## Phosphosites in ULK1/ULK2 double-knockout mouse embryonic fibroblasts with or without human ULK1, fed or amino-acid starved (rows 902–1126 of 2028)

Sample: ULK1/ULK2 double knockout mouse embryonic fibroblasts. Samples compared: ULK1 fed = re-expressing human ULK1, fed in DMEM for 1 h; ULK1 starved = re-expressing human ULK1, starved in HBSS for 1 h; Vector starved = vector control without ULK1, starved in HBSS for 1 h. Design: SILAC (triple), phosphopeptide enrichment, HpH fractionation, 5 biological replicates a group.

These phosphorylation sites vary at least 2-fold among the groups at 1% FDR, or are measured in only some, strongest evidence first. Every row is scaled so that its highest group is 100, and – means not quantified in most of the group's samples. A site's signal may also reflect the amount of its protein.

Ankyrin-3 (Ank3 S830) [G5E8K5]: ULK1 fed = 53, ULK1 starved = 41, Vector starved = 100; Acetyl-CoA carboxylase 1 (Acaca S49) [Q5SWU9]: ULK1 fed = 28, ULK1 starved = 100, Vector starved = 90; Phosphoinositide-3-kinase-interacting protein 1 (Pik3ip1 S55) [Q7TMJ8]: ULK1 fed = 33, ULK1 starved = 67, Vector starved = 100; Zinc finger and BTB domain containing 21 (Zbtb21 T459) [E9Q444]: ULK1 fed = 39, ULK1 starved = 82, Vector starved = 100; Kinesin-like protein KIF1B (Kif1b S1057) [Q60575]: ULK1 fed = 41, ULK1 starved = 81, Vector starved = 100; AT-rich interactive domain-containing protein 5B (Arid5b S1002) [Q8BM75]: ULK1 fed = 100, ULK1 starved = 40, Vector starved = 41; Forkhead box protein K1 (Foxk1 S229) [P42128]: ULK1 fed = 100, ULK1 starved = 48, Vector starved = 35; Acetyl-coenzyme A transporter 1 (Slc33a1 S16) [Q99J27]: ULK1 fed = 100, ULK1 starved = 53, Vector starved = 42; Filamin-A (Flna S1084) [Q8BTM8]: ULK1 fed = 40, ULK1 starved = 96, Vector starved = 100; Inactive rhomboid protein 2 (Rhbdf2 S298) [Q80WQ6]: ULK1 fed = 100, ULK1 starved = 52, Vector starved = 40; Treacle protein (Tcof1 S1071) [O08784]: ULK1 fed = 39, ULK1 starved = 100, Vector starved = 93; Proline-rich protein 5 (Prr5 S283) [Q812A5]: ULK1 fed = 100, ULK1 starved = 94, Vector starved = 34; Cadherin-11 (Cdh11 S714) [P55288]: ULK1 fed = 100, ULK1 starved = 34, Vector starved = 45; EH domain-containing protein 2 (Ehd2 S438) [Q8BH64]: ULK1 fed = 41, ULK1 starved = 46, Vector starved = 100; FYVE, RhoGEF and PH domain-containing protein 6 (Fgd6 S583) [Q69ZL1]: ULK1 fed = 100, ULK1 starved = 43, Vector starved = 63; Eukaryotic translation initiation factor 4B (Eif4b S422) [Q8BGD9]: ULK1 fed = 100, ULK1 starved = 42, Vector starved = 42; B-cell CLL/lymphoma 9 protein (Bcl9 S104) [Q9D219]: ULK1 fed = 100, ULK1 starved = 47, Vector starved = 39; Protein LYRIC (Mtdh S526) [Q80WJ7]: ULK1 fed = 95, ULK1 starved = 100, Vector starved = 44; AHNAK nucleoprotein (Ahnak T719) [E9Q616]: ULK1 fed = 46, ULK1 starved = 87, Vector starved = 100; Prelamin-A/C (Lmna S66) [P48678]: ULK1 fed = 95, ULK1 starved = 100, Vector starved = 37; Protein FAM171A2 (Fam171a2 S445) [A2A699]: ULK1 fed = 44, ULK1 starved = 86, Vector starved = 100; A-kinase anchor protein 12 (Akap12 S498) [Q9WTQ5]: ULK1 fed = 100, ULK1 starved = 62, Vector starved = 40; Leucine zipper protein 1 (Luzp1 S840) [Q8R4U7]: ULK1 fed = 100, ULK1 starved = 27, Vector starved = 23; Eukaryotic translation initiation factor 4 gamma 1 (Eif4g1 S1032) [Q6NZJ6]: ULK1 fed = 28, ULK1 starved = 73, Vector starved = 100; Constitutive coactivator of PPAR-gamma-like protein 1 (FAM120A S1061) [Q6A0A9]: ULK1 fed = 86, ULK1 starved = 100, Vector starved = 29.
Cytospin-B (Specc1 S311) [Q5SXY1]: ULK1 fed = 62, ULK1 starved = 100, Vector starved = 34; AHNAK nucleoprotein (Ahnak S5173) [E9Q616]: ULK1 fed = 100, ULK1 starved = 96, Vector starved = 35; STE20-like serine/threonine-protein kinase (Slk S348) [O54988]: ULK1 fed = 43, ULK1 starved = 76, Vector starved = 100; Reticulophagy regulator 3 (Retreg3 S320) [Q9CQV4]: ULK1 fed = 50, ULK1 starved = 59, Vector starved = 100; Glucocorticoid receptor (Nr3c1 S284) [P06537]: ULK1 fed = 100, ULK1 starved = 46, Vector starved = 39; Metal transporter CNNM4 (Cnnm4 S766) [Q69ZF7]: ULK1 fed = 39, ULK1 starved = 88, Vector starved = 100; Poly(rC)-binding protein 2 (Pcbp2 S268) [Q61990]: ULK1 fed = 100, ULK1 starved = 38, Vector starved = 27; Osteopontin (Spp1 S61) [P10923]: ULK1 fed = 100, ULK1 starved = 32, Vector starved = 41; Sorting nexin-2 (Snx2 S117) [Q9CWK8]: ULK1 fed = 100, ULK1 starved = 79, Vector starved = 25; Y+L amino acid transporter 1 (Slc7a7 S19) [Q9Z1K8]: ULK1 fed = 39, ULK1 starved = 51, Vector starved = 100; Neutral amino acid transporter B(0) (Slc1a5 S518) [P51912]: ULK1 fed = 30, ULK1 starved = 87, Vector starved = 100; Ankyrin-3 (Ank3 T1803) [G5E8K5]: ULK1 fed = 100, ULK1 starved = 40, Vector starved = 69; Cilia- and flagella-associated protein 36 (Cfap36 S201) [Q8C6E0]: ULK1 fed = 82, ULK1 starved = 100, Vector starved = 21; Protein NDRG1 (Ndrg1 S333) [Q62433]: ULK1 fed = 100, ULK1 starved = 41, Vector starved = 36; Sentrin-specific protease 7 (Senp7 S47) [Q8BUH8]: ULK1 fed = 100, ULK1 starved = 39, Vector starved = 41; WD repeat and FYVE domain-containing protein 3 (Wdfy3 S970) [Q6VNB8]: ULK1 fed = 91, ULK1 starved = 100, Vector starved = 32; Fasciculation and elongation protein zeta-2 (Fez2 S190) [Q6TYB5]: ULK1 fed = 37, ULK1 starved = 79, Vector starved = 100; Cystine/glutamate transporter (Slc7a11 S21) [Q9WTR6]: ULK1 fed = 19, ULK1 starved = 100, Vector starved = 50; AHNAK nucleoprotein (Ahnak S5049) [E9Q616]: ULK1 fed = 93, ULK1 starved = 100, Vector starved = 36; Ankyrin repeat domain 34A (Ankrd34a S472) [B2RW11]: ULK1 fed = 89, ULK1 starved = 100, Vector starved = 39; Guanine nucleotide exchange factor for Rab-3A (Rab3il1 S180) [Q8VDV3]: ULK1 fed = 100, ULK1 starved = 33, Vector starved = 42; CLIP-associating protein 1 (Clasp1 S559) [Q80TV8]: ULK1 fed = 30, ULK1 starved = 73, Vector starved = 100; Origin recognition complex subunit 6 (Orc6 S206) [Q9WUJ8]: ULK1 fed = 100, ULK1 starved = 58, Vector starved = 46; AHNAK nucleoprotein (Ahnak S2656) [E9Q616]: ULK1 fed = 83, ULK1 starved = 100, Vector starved = 36; Zinc finger protein 280B (Zfp280b S121) [Q505F4]: ULK1 fed = 47, ULK1 starved = 75, Vector starved = 100.
Microtubule-associated protein 1B (Map1b S1793) [P14873]: ULK1 fed = 47, ULK1 starved = 100, Vector starved = 92; EEIG family member 2 (Eeig2 S329) [Q8BQS4]: ULK1 fed = 100, ULK1 starved = 64, Vector starved = 31; Arf-GAP domain and FG repeat-containing protein 1 (Agfg1 S162) [Q8K2K6]: ULK1 fed = 100, ULK1 starved = 40, Vector starved = 33; Zinc finger protein GLIS3 (Glis3 S188) [Q6XP49]: ULK1 fed = 100, ULK1 starved = 56, Vector starved = 40; Leucine-rich repeat flightless-interacting protein 1 (Lrrfip1 S302) [Q3UZ39]: ULK1 fed = 48, ULK1 starved = 82, Vector starved = 100; Cytosolic phospholipase A2 (Pla2g4a T268) [P47713]: ULK1 fed = 40, ULK1 starved = 85, Vector starved = 100; Tuberin (Tsc2 S1132) [Q61037]: ULK1 fed = 100, ULK1 starved = 55, Vector starved = 44; Cysteine--tRNA ligase, cytoplasmic (Cars1 S117) [Q9ER72]: ULK1 fed = 37, ULK1 starved = 100, Vector starved = 87; Serine/threonine-protein kinase PAK 1 (Pak1 T230) [O88643]: ULK1 fed = 43, ULK1 starved = 75, Vector starved = 100; E3 ubiquitin-protein ligase MSL2 (Msl2 S566) [Q69ZF8]: ULK1 fed = 44, ULK1 starved = 71, Vector starved = 100; Eukaryotic translation initiation factor 4 gamma 1 (Eif4g1 S1096) [Q6NZJ6]: ULK1 fed = 37, ULK1 starved = 100, Vector starved = 60; Phospholipid phosphatase 3 (Plpp3 S19) [Q99JY8]: ULK1 fed = 100, ULK1 starved = 34, Vector starved = 34; Elongation factor 1-delta (Eef1d S60) [P57776]: ULK1 fed = 91, ULK1 starved = 100, Vector starved = 20; Large ribosomal subunit protein eL30 (Rpl30 S10) [P62889]: ULK1 fed = 47, ULK1 starved = 100, Vector starved = 92; Conserved oligomeric Golgi complex subunit 4 (Cog4 S6) [Q8R1U1]: ULK1 fed = 47, ULK1 starved = 82, Vector starved = 100; Ubiquitin carboxyl-terminal hydrolase 24 (Usp24 S2558) [B1AY13]: ULK1 fed = 100, ULK1 starved = 49, Vector starved = 46; Ankycorbin (Rai14 T249) [Q9EP71]: ULK1 fed = 100, ULK1 starved = 32, Vector starved = 51; BRCA2-interacting transcriptional repressor EMSY (Emsy S173) [Q8BMB0]: ULK1 fed = 100, ULK1 starved = 39, Vector starved = 39; Nucleolin (Ncl S403) [P09405]: ULK1 fed = 39, ULK1 starved = 100, Vector starved = 65; Protein scribble homolog (Scrib S1284) [Q80U72]: ULK1 fed = 100, ULK1 starved = 58, Vector starved = 43; E3 ubiquitin-protein ligase MYCBP2 (Mycbp2 S3577) [Q7TPH6]: ULK1 fed = 100, ULK1 starved = 38, Vector starved = 44; Zinc finger and BTB domain containing 37 (Zbtb37 S467) [Q8C3U9]: ULK1 fed = 44, ULK1 starved = 81, Vector starved = 100; FERM, ARHGEF and pleckstrin domain-containing protein 1 (Farp1 S394) [F8VPU2]: ULK1 fed = 87, ULK1 starved = 100, Vector starved = 31; Ubiquitin carboxyl-terminal hydrolase 47 (Usp47 S911) [Q8BY87]: ULK1 fed = 36, ULK1 starved = 58, Vector starved = 100; Microtubule-associated protein 1B (Map1b S2207) [P14873]: ULK1 fed = 34, ULK1 starved = 95, Vector starved = 100.
Nischarin (Nisch S543) [Q80TM9]: ULK1 fed = 100, ULK1 starved = 51, Vector starved = 47; Ran-binding protein 3 (Ranbp3 S58) [Q9CT10]: ULK1 fed = 100, ULK1 starved = 21, Vector starved = 15; Histone-lysine N-methyltransferase SUV39H1 (Suv39h1 S391) [O54864]: ULK1 fed = 100, ULK1 starved = 56, Vector starved = 46; Microtubule-associated protein 1B (Map1b S829) [P14873]: ULK1 fed = 42, ULK1 starved = 100, Vector starved = 90; 28S rRNA (cytosine-C(5))-methyltransferase (Nop2 S59) [Q922K7]: ULK1 fed = 100, ULK1 starved = 37, Vector starved = 38; Large subunit GTPase 1 homolog (Lsg1 S258) [Q3UM18]: ULK1 fed = 42, ULK1 starved = 93, Vector starved = 100; Filamin-A (Flna S2284) [Q8BTM8]: ULK1 fed = 45, ULK1 starved = 100, Vector starved = 86; Casein kinase I isoform epsilon (Csnk1e S408) [Q9JMK2]: ULK1 fed = 100, ULK1 starved = 75, Vector starved = 45; PHD finger protein 23 (Phf23 S74) [Q8BSN5]: ULK1 fed = 100, ULK1 starved = 49, Vector starved = 41; Microtubule-associated protein 1B (Map1b S992) [P14873]: ULK1 fed = 38, ULK1 starved = 100, Vector starved = 88; Protein capicua homolog (Cic S2299) [Q924A2]: ULK1 fed = 100, ULK1 starved = 42, Vector starved = 36; Tyrosine-protein phosphatase non-receptor type 12 (Ptpn12 S407) [P35831]: ULK1 fed = 100, ULK1 starved = 88, Vector starved = 32; Nibrin (Nbn S398) [Q9R207]: ULK1 fed = 100, ULK1 starved = 74, Vector starved = 40; Small ribosomal subunit protein mS37 (Chchd1 S100) [Q9CQA6]: ULK1 fed = 39, ULK1 starved = 78, Vector starved = 100; Protein prune homolog 2 (Prune2 S878) [Q52KR3]: ULK1 fed = 36, ULK1 starved = 77, Vector starved = 100; Protein capicua homolog (Cic T470) [Q924A2]: ULK1 fed = 40, ULK1 starved = 74, Vector starved = 100; Multifunctional protein CAD (Cad T1833) [B2RQC6]: ULK1 fed = 48, ULK1 starved = 99, Vector starved = 100; Sister chromatid cohesion protein PDS5 homolog A (Pds5a T1207) [Q6A026]: ULK1 fed = 100, ULK1 starved = 39, Vector starved = 52; F-box only protein 30 (Fbxo30 S214) [Q8BJL1]: ULK1 fed = 99, ULK1 starved = 100, Vector starved = 33; LIM and calponin homology domains-containing protein 1 (Limch1 S751) [Q3UH68]: ULK1 fed = 100, ULK1 starved = 53, Vector starved = 41; NAD(P)H dehydrogenase [quinone] 1 (Nqo1 S82) [Q64669]: ULK1 fed = 36, ULK1 starved = 100, Vector starved = 73; Cysteine and histidine-rich domain-containing protein 1 (Chordc1 S137) [Q9D1P4]: ULK1 fed = 49, ULK1 starved = 100, Vector starved = 23; DnaJ homolog subfamily C member 2 (Dnajc2 S49) [P54103]: ULK1 fed = 100, ULK1 starved = 54, Vector starved = 38; Kinesin heavy chain isoform 5C (Kif5c S934) [P28738]: ULK1 fed = 43, ULK1 starved = 100, Vector starved = 44; Exonuclease 1 (Exo1 T815) [Q9QZ11]: ULK1 fed = 100, ULK1 starved = 37, Vector starved = 50.
Claspin (Clspn S698) [Q80YR7]: ULK1 fed = 36, ULK1 starved = 100, Vector starved = 76; TRAF3-interacting protein 1 (Traf3ip1 S316) [Q149C2]: ULK1 fed = 38, ULK1 starved = 50, Vector starved = 100; Ankyrin repeat domain 34A (Ankrd34a S391) [B2RW11]: ULK1 fed = 86, ULK1 starved = 100, Vector starved = 42; Cell division cycle-associated 7-like protein (Cdca7l S136) [Q922M5]: ULK1 fed = 100, ULK1 starved = 52, Vector starved = 37; Ataxin-2 (Atxn2 S741) [O70305]: ULK1 fed = 49, ULK1 starved = 89, Vector starved = 100; Liprin-beta-1 (Ppfibp1 S923) [Q8C8U0]: ULK1 fed = 100, ULK1 starved = 95, Vector starved = 31; AHNAK nucleoprotein (Ahnak S1036) [E9Q616]: ULK1 fed = 97, ULK1 starved = 100, Vector starved = 38; Palmitoyltransferase ZDHHC5 (Zdhhc5 S299) [Q8VDZ4]: ULK1 fed = 25, ULK1 starved = 66, Vector starved = 100; Fractalkine (Cx3cl1 S262) [O35188]: ULK1 fed = 100, ULK1 starved = 37, Vector starved = 49; E3 SUMO-protein ligase RanBP2 (Ranbp2 S3036) [Q9ERU9]: ULK1 fed = 46, ULK1 starved = 87, Vector starved = 100; Sorbin and SH3 domain-containing protein 2 (Sorbs2 S339) [Q3UTJ2]: ULK1 fed = 19, ULK1 starved = 44, Vector starved = 100; Microtubule-associated protein 1B (Map1b S1616) [P14873]: ULK1 fed = 44, ULK1 starved = 99, Vector starved = 100; (E3-independent) E2 ubiquitin-conjugating enzyme UBE2O (Ube2o S510) [Q6ZPJ3]: ULK1 fed = 31, ULK1 starved = 58, Vector starved = 100; ADP-ribosylation factor GTPase-activating protein 2 (Arfgap2 S145) [Q99K28]: ULK1 fed = 49, ULK1 starved = 80, Vector starved = 100; Trinucleotide repeat-containing gene 18 protein (Tnrc18 S1527) [Q80WC3]: ULK1 fed = 100, ULK1 starved = 59, Vector starved = 43; CLIP-associating protein 1 (Clasp1 S1193) [Q80TV8]: ULK1 fed = 48, ULK1 starved = 88, Vector starved = 100; Transcription factor SOX-5 (Sox5 S439) [P35710]: ULK1 fed = 100, ULK1 starved = 32, Vector starved = 35; SWI/SNF complex subunit SMARCC2 (Smarcc2 T322) [Q6PDG5]: ULK1 fed = 100, ULK1 starved = 34, Vector starved = 46; Gap junction alpha-1 protein (Gja1 S314) [P23242]: ULK1 fed = 100, ULK1 starved = 51, Vector starved = 25; Sentrin-specific protease 1 (Senp1 S57) [P59110]: ULK1 fed = 92, ULK1 starved = 100, Vector starved = 18; Crystallin beta-gamma domain containing 1 (Crybg1 S502) [A0A0G2JG52]: ULK1 fed = 34, ULK1 starved = 49, Vector starved = 100; PDZ and LIM domain protein 4 (Pdlim4 S111) [P70271]: ULK1 fed = 47, ULK1 starved = 29, Vector starved = 100; EEIG family member 2 (Eeig2 S162) [Q8BQS4]: ULK1 fed = 100, ULK1 starved = 54, Vector starved = 39; Metastasis-associated protein MTA2 (Mta2 T534) [Q9R190]: ULK1 fed = 100, ULK1 starved = 41, Vector starved = 47; Rapamycin-insensitive companion of mTOR (Rictor S1352) [Q6QI06]: ULK1 fed = 100, ULK1 starved = 34, Vector starved = 49.
Tubulin-folding cofactor B (Tbcb S110) [Q9D1E6]: ULK1 fed = 47, ULK1 starved = 99, Vector starved = 100; Electrogenic sodium bicarbonate cotransporter 1 (Slc4a4 S65) [O88343]: ULK1 fed = 100, ULK1 starved = 35, Vector starved = 43; Melanoma inhibitory activity protein 2 (Mia2 S1131) [Q91ZV0]: ULK1 fed = 40, ULK1 starved = 74, Vector starved = 100; Kinesin-like protein KIF15 (Kif15 S568) [Q6P9L6]: ULK1 fed = 44, ULK1 starved = 91, Vector starved = 100; Leucine-rich repeat flightless-interacting protein 1 (Lrrfip1 S658) [Q3UZ39]: ULK1 fed = 49, ULK1 starved = 72, Vector starved = 100; Transcription factor HIVEP3 (Hivep3 S994) [A2A884]: ULK1 fed = 100, ULK1 starved = 56, Vector starved = 43; Insulin receptor substrate 1 (Irs1 S632) [P35569]: ULK1 fed = 100, ULK1 starved = 34, Vector starved = 40; NAD-dependent protein deacetylase sirtuin-2 (Sirt2 S372) [Q8VDQ8]: ULK1 fed = 38, ULK1 starved = 87, Vector starved = 100; DNA (cytosine-5)-methyltransferase 1 (Dnmt1 S142) [P13864]: ULK1 fed = 100, ULK1 starved = 35, Vector starved = 33; Glutamine--fructose-6-phosphate aminotransferase [isomerizing] 2 (Gfpt2 S244) [Q9Z2Z9]: ULK1 fed = 100, ULK1 starved = 84, Vector starved = 37; Kinesin-like protein KIF21B (Kif21b S1168) [Q9QXL1]: ULK1 fed = 42, ULK1 starved = 100, Vector starved = 75; Synaptosomal-associated protein 47 (Snap47 S318) [Q8R570]: ULK1 fed = 87, ULK1 starved = 100, Vector starved = 22; Chromosome-associated kinesin KIF4 (Kif4 S802) [P33174]: ULK1 fed = 100, ULK1 starved = 54, Vector starved = 47; Myosin phosphatase Rho-interacting protein (Mprip T377) [P97434]: ULK1 fed = 100, ULK1 starved = 67, Vector starved = 39; Transcription elongation factor SPT5 (Supt5h S664) [O55201]: ULK1 fed = 35, ULK1 starved = 100, Vector starved = 74; Microtubule-associated protein 4 (Map4 S760) [P27546]: ULK1 fed = 48, ULK1 starved = 100, Vector starved = 94; Citron Rho-interacting kinase (Cit S2021) [P49025]: ULK1 fed = 40, ULK1 starved = 88, Vector starved = 100; Insulin receptor substrate 2 (Irs2 S604) [P81122]: ULK1 fed = 100, ULK1 starved = 40, Vector starved = 27; Microtubule-associated protein 1B (Map1b S1422) [P14873]: ULK1 fed = 37, ULK1 starved = 100, Vector starved = 91; Band 4.1-like protein 3 (Epb41l3 S799) [Q9WV92]: ULK1 fed = 92, ULK1 starved = 100, Vector starved = 40; Insulin receptor substrate 1 (Irs1 S265) [P35569]: ULK1 fed = 100, ULK1 starved = 29, Vector starved = 24; GMP synthase [glutamine-hydrolyzing] (Gmps T318) [Q3THK7]: ULK1 fed = 100, ULK1 starved = 42, Vector starved = 58; Nestin (Nes S169) [Q6P5H2]: ULK1 fed = 35, ULK1 starved = 100, Vector starved = 87; Filamin-A (Flna S977) [Q8BTM8]: ULK1 fed = 64, ULK1 starved = 100, Vector starved = 45; Elongation factor 2 (Eef2 S502) [P58252]: ULK1 fed = 43, ULK1 starved = 80, Vector starved = 100.
Pleckstrin homology domain-containing family G member 3 (Plekhg3 S1136) [Q4VAC9]: ULK1 fed = 100, ULK1 starved = 45, Vector starved = 43; Coatomer subunit gamma-1 (Copg1 S642) [Q9QZE5]: ULK1 fed = 100, ULK1 starved = 97, Vector starved = 39; Coatomer subunit epsilon (Cope S13) [O89079]: ULK1 fed = 95, ULK1 starved = 100, Vector starved = 46; Tensin-2 (Tns2 S982) [Q8CGB6]: ULK1 fed = 23, ULK1 starved = 77, Vector starved = 100; Trimethylguanosine synthase (Tgs1 S336) [Q923W1]: ULK1 fed = 90, ULK1 starved = 100, Vector starved = 22; Insulin receptor substrate 1 (Irs1 S1097) [P35569]: ULK1 fed = 100, ULK1 starved = 37, Vector starved = 41; Unconventional myosin-IXb (Myo9b T1317) [Q9QY06]: ULK1 fed = 100, ULK1 starved = 62, Vector starved = 36; Peroxisomal targeting signal 1 receptor (Pex5 S312) [O09012]: ULK1 fed = 80, ULK1 starved = 100, Vector starved = 26; Protein enabled homolog (Enah S740) [Q03173]: ULK1 fed = 49, ULK1 starved = 73, Vector starved = 100; Nucleolar and coiled-body phosphoprotein 1 (Nolc1 T212) [E9Q5C9]: ULK1 fed = 100, ULK1 starved = 37, Vector starved = 39; Solute carrier family 23 member 2 (Slc23a2 S81) [Q9EPR4]: ULK1 fed = 100, ULK1 starved = 48, Vector starved = 31; Ataxin-2-like protein (Atxn2l S503) [Q7TQH0]: ULK1 fed = 37, ULK1 starved = 61, Vector starved = 100; Pleckstrin homology-like domain family B member 2 (Phldb2 T546) [Q8K1N2]: ULK1 fed = 100, ULK1 starved = 46, Vector starved = 52; Protein capicua homolog (Cic S662) [Q924A2]: ULK1 fed = 100, ULK1 starved = 45, Vector starved = 46; Microtubule-associated protein 1B (Map1b S1877) [P14873]: ULK1 fed = 30, ULK1 starved = 100, Vector starved = 93; Chromobox protein homolog 5 (Cbx5 S93) [Q61686]: ULK1 fed = 100, ULK1 starved = 53, Vector starved = 45; Microtubule-associated protein 1B (Map1b S1621) [P14873]: ULK1 fed = 43, ULK1 starved = 100, Vector starved = 81; F-box only protein 30 (Fbxo30 S383) [Q8BJL1]: ULK1 fed = 100, ULK1 starved = 44, Vector starved = 58; LIM domain-binding protein 3 (Ldb3 T119) [Q9JKS4]: ULK1 fed = 31, ULK1 starved = 48, Vector starved = 100; ADP-ribosylation factor-like protein 6-interacting protein 6 (Arl6ip6 S2) [Q8BH07]: ULK1 fed = 100, ULK1 starved = 73, Vector starved = 45; Microtubule-associated protein 1B (Map1b S1614) [P14873]: ULK1 fed = 34, ULK1 starved = 97, Vector starved = 100; Translocating chain-associated membrane protein 2 (Tram2 S332) [Q924Z5]: ULK1 fed = 37, ULK1 starved = 58, Vector starved = 100; Forkhead box protein K1 (Foxk1 S243) [P42128]: ULK1 fed = 100, ULK1 starved = 46, Vector starved = 36; PDZ and LIM domain protein 4 (Pdlim4 S119) [P70271]: ULK1 fed = 44, ULK1 starved = 34, Vector starved = 100; Rho GTPase-activating protein 32 (Arhgap32 S892) [Q811P8]: ULK1 fed = 100, ULK1 starved = 72, Vector starved = 45.
FH1/FH2 domain-containing protein 1 (Fhod1 S524) [Q6P9Q4]: ULK1 fed = 46, ULK1 starved = 87, Vector starved = 100; Treacle protein (Tcof1 T324) [O08784]: ULK1 fed = 100, ULK1 starved = 35, Vector starved = 47; Myocyte-specific enhancer factor 2D (Mef2d S231) [Q63943]: ULK1 fed = 30, ULK1 starved = 72, Vector starved = 100; Zinc finger protein 652 (Znf652 S203) [Q5DU09]: ULK1 fed = 100, ULK1 starved = 47, Vector starved = 56; FH2 domain-containing protein 1 (Fhdc1 S681) [Q3ULZ2]: ULK1 fed = 100, ULK1 starved = 42, Vector starved = 33; Nuclear pore complex protein Nup153 (Nup153 S331) [E9Q3G8]: ULK1 fed = 42, ULK1 starved = 99, Vector starved = 100; Sec1 family domain-containing protein 1 (Scfd1 S434) [Q8BRF7]: ULK1 fed = 90, ULK1 starved = 100, Vector starved = 34; Reticulon-4 (Rtn4 S167) [Q99P72]: ULK1 fed = 100, ULK1 starved = 85, Vector starved = 34; Microtubule-associated protein 1B (Map1b S1815) [P14873]: ULK1 fed = 42, ULK1 starved = 100, Vector starved = 86; Phosphatidylinositol-3,5-bisphosphate 3-phosphatase MTMR3 (Mtmr3 S8) [Q8K296]: ULK1 fed = 88, ULK1 starved = 100, Vector starved = 40; Neuronal vesicle trafficking-associated protein 1 (Nsg1 S169) [Q62092]: ULK1 fed = 87, ULK1 starved = 33, Vector starved = 100; Actin-related protein 2/3 complex subunit 5-like protein (Arpc5l S64) [Q9D898]: ULK1 fed = 47, ULK1 starved = 93, Vector starved = 100; Ubiquitin-associated protein 2-like (Ubap2l S436) [Q80X50]: ULK1 fed = 100, ULK1 starved = 33, Vector starved = 46; Pleckstrin homology-like domain family B member 1 (Phldb1 S431) [Q6PDH0]: ULK1 fed = 100, ULK1 starved = 39, Vector starved = 31; Epidermal growth factor receptor substrate 15 (Eps15 S798) [P42567]: ULK1 fed = 100, ULK1 starved = 52, Vector starved = 35; E3 ubiquitin-protein ligase RNF168 (Rnf168 S197) [Q80XJ2]: ULK1 fed = 100, ULK1 starved = 41, Vector starved = 43; HUWE1-associated protein modifying stress responses (Hapstr1 S167) [Q14AM7]: ULK1 fed = 100, ULK1 starved = 48, Vector starved = 44; Signal recognition particle subunit SRP68 (Srp68 S266) [Q8BMA6]: ULK1 fed = 100, ULK1 starved = 84, Vector starved = 46; Extended synaptotagmin-1 (Esyt1 S951) [Q3U7R1]: ULK1 fed = 44, ULK1 starved = 86, Vector starved = 100; Forkhead box protein K2 (Foxk2 S389) [Q3UCQ1]: ULK1 fed = 100, ULK1 starved = 50, Vector starved = 46; Transmembrane protein 245 (Tmem245 S327) [B1AZA5]: ULK1 fed = 49, ULK1 starved = 47, Vector starved = 100; Zinc finger, C3H1-type containing (Zfc3h1 S812) [B2RT41]: ULK1 fed = 45, ULK1 starved = 78, Vector starved = 100; Microtubule cross-linking factor 2 (Mtcl2 S1251) [E1U8D0]: ULK1 fed = 48, ULK1 starved = 84, Vector starved = 100; Rapamycin-insensitive companion of mTOR (Rictor S1176) [Q6QI06]: ULK1 fed = 100, ULK1 starved = 39, Vector starved = 53; Non-selective voltage-gated ion channel VDAC2 (Vdac2 S116) [Q60930]: ULK1 fed = 49, ULK1 starved = 71, Vector starved = 100.
Rapamycin-insensitive companion of mTOR (Rictor S1173) [Q6QI06]: ULK1 fed = 100, ULK1 starved = 41, Vector starved = 51; Transforming acidic coiled-coil-containing protein 1 (Tacc1 S376) [Q6Y685]: ULK1 fed = 100, ULK1 starved = 37, Vector starved = 36; E3 ubiquitin-protein ligase RNF8 (Gm28043 S157) [E0CXC2]: ULK1 fed = 100, ULK1 starved = 39, Vector starved = 41; Calmodulin-regulated spectrin-associated protein 2 (Camsap2 S573) [Q8C1B1]: ULK1 fed = 48, ULK1 starved = 72, Vector starved = 100; Gamma-adducin (Add3 T12) [Q9QYB5]: ULK1 fed = 100, ULK1 starved = 67, Vector starved = 45; Apolipoprotein B receptor (Apobr S484) [Q8VBT6]: ULK1 fed = 40, ULK1 starved = 70, Vector starved = 100; Ankyrin repeat domain-containing protein 11 (Ankrd11 S1777) [E9Q4F7]: ULK1 fed = 100, ULK1 starved = 26, Vector starved = 39; GRB2-associated-binding protein 1 (Gab1 S552) [Q9QYY0]: ULK1 fed = 100, ULK1 starved = 24, Vector starved = 26; Melanoma inhibitory activity protein 2 (Mia2 S1143) [Q91ZV0]: ULK1 fed = 27, ULK1 starved = 85, Vector starved = 100; Rho guanine nucleotide exchange factor 2 (Arhgef2 S955) [Q60875]: ULK1 fed = 50, ULK1 starved = 88, Vector starved = 100; Insulin receptor substrate 1 (Irs1 S325) [P35569]: ULK1 fed = 100, ULK1 starved = 44, Vector starved = 49; Dedicator of cytokinesis protein 1 (Dock1 S1743) [Q8BUR4]: ULK1 fed = 100, ULK1 starved = 33, Vector starved = 44; Guanine nucleotide exchange factor for Rab-3A (Rab3il1 S69) [Q8VDV3]: ULK1 fed = 100, ULK1 starved = 33, Vector starved = 42; Methyl-CpG-binding domain protein 1 (Mbd1 S440) [Q9Z2E2]: ULK1 fed = 100, ULK1 starved = 43, Vector starved = 42; Eukaryotic translation initiation factor 3 subunit B (Eif3b S265) [Q8JZQ9]: ULK1 fed = 100, ULK1 starved = 99, Vector starved = 25; CD44 antigen (Cd44 S771) [P15379]: ULK1 fed = 100, ULK1 starved = 98, Vector starved = 27; Ataxin-1-like (Atxn1l T328) [P0C7T6]: ULK1 fed = 48, ULK1 starved = 94, Vector starved = 100; Cytochrome b-245 chaperone 1 (Cybc1 S168) [Q3TYS2]: ULK1 fed = 44, ULK1 starved = 57, Vector starved = 100; Chromodomain-helicase-DNA-binding protein 4 (Chd4 S1301) [Q6PDQ2]: ULK1 fed = 44, ULK1 starved = 85, Vector starved = 100; E3 ubiquitin-protein ligase RNF4 (Rnf4 S99) [Q9QZS2]: ULK1 fed = 100, ULK1 starved = 55, Vector starved = 50; Regulator of microtubule dynamics protein 2 (Rmdn2 S51) [Q8BSE0]: ULK1 fed = 96, ULK1 starved = 100, Vector starved = 24; TP53-binding protein 1 (Tp53bp1 S80) [P70399]: ULK1 fed = 36, ULK1 starved = 93, Vector starved = 100; Dystonin (Dst S4378) [Q91ZU6]: ULK1 fed = 41, ULK1 starved = 95, Vector starved = 100; Tensin-2 (Tns2 S455) [Q8CGB6]: ULK1 fed = 45, ULK1 starved = 55, Vector starved = 100; Transcription factor E2F7 (E2f7 T68) [Q6S7F2]: ULK1 fed = 100, ULK1 starved = 26, Vector starved = 34.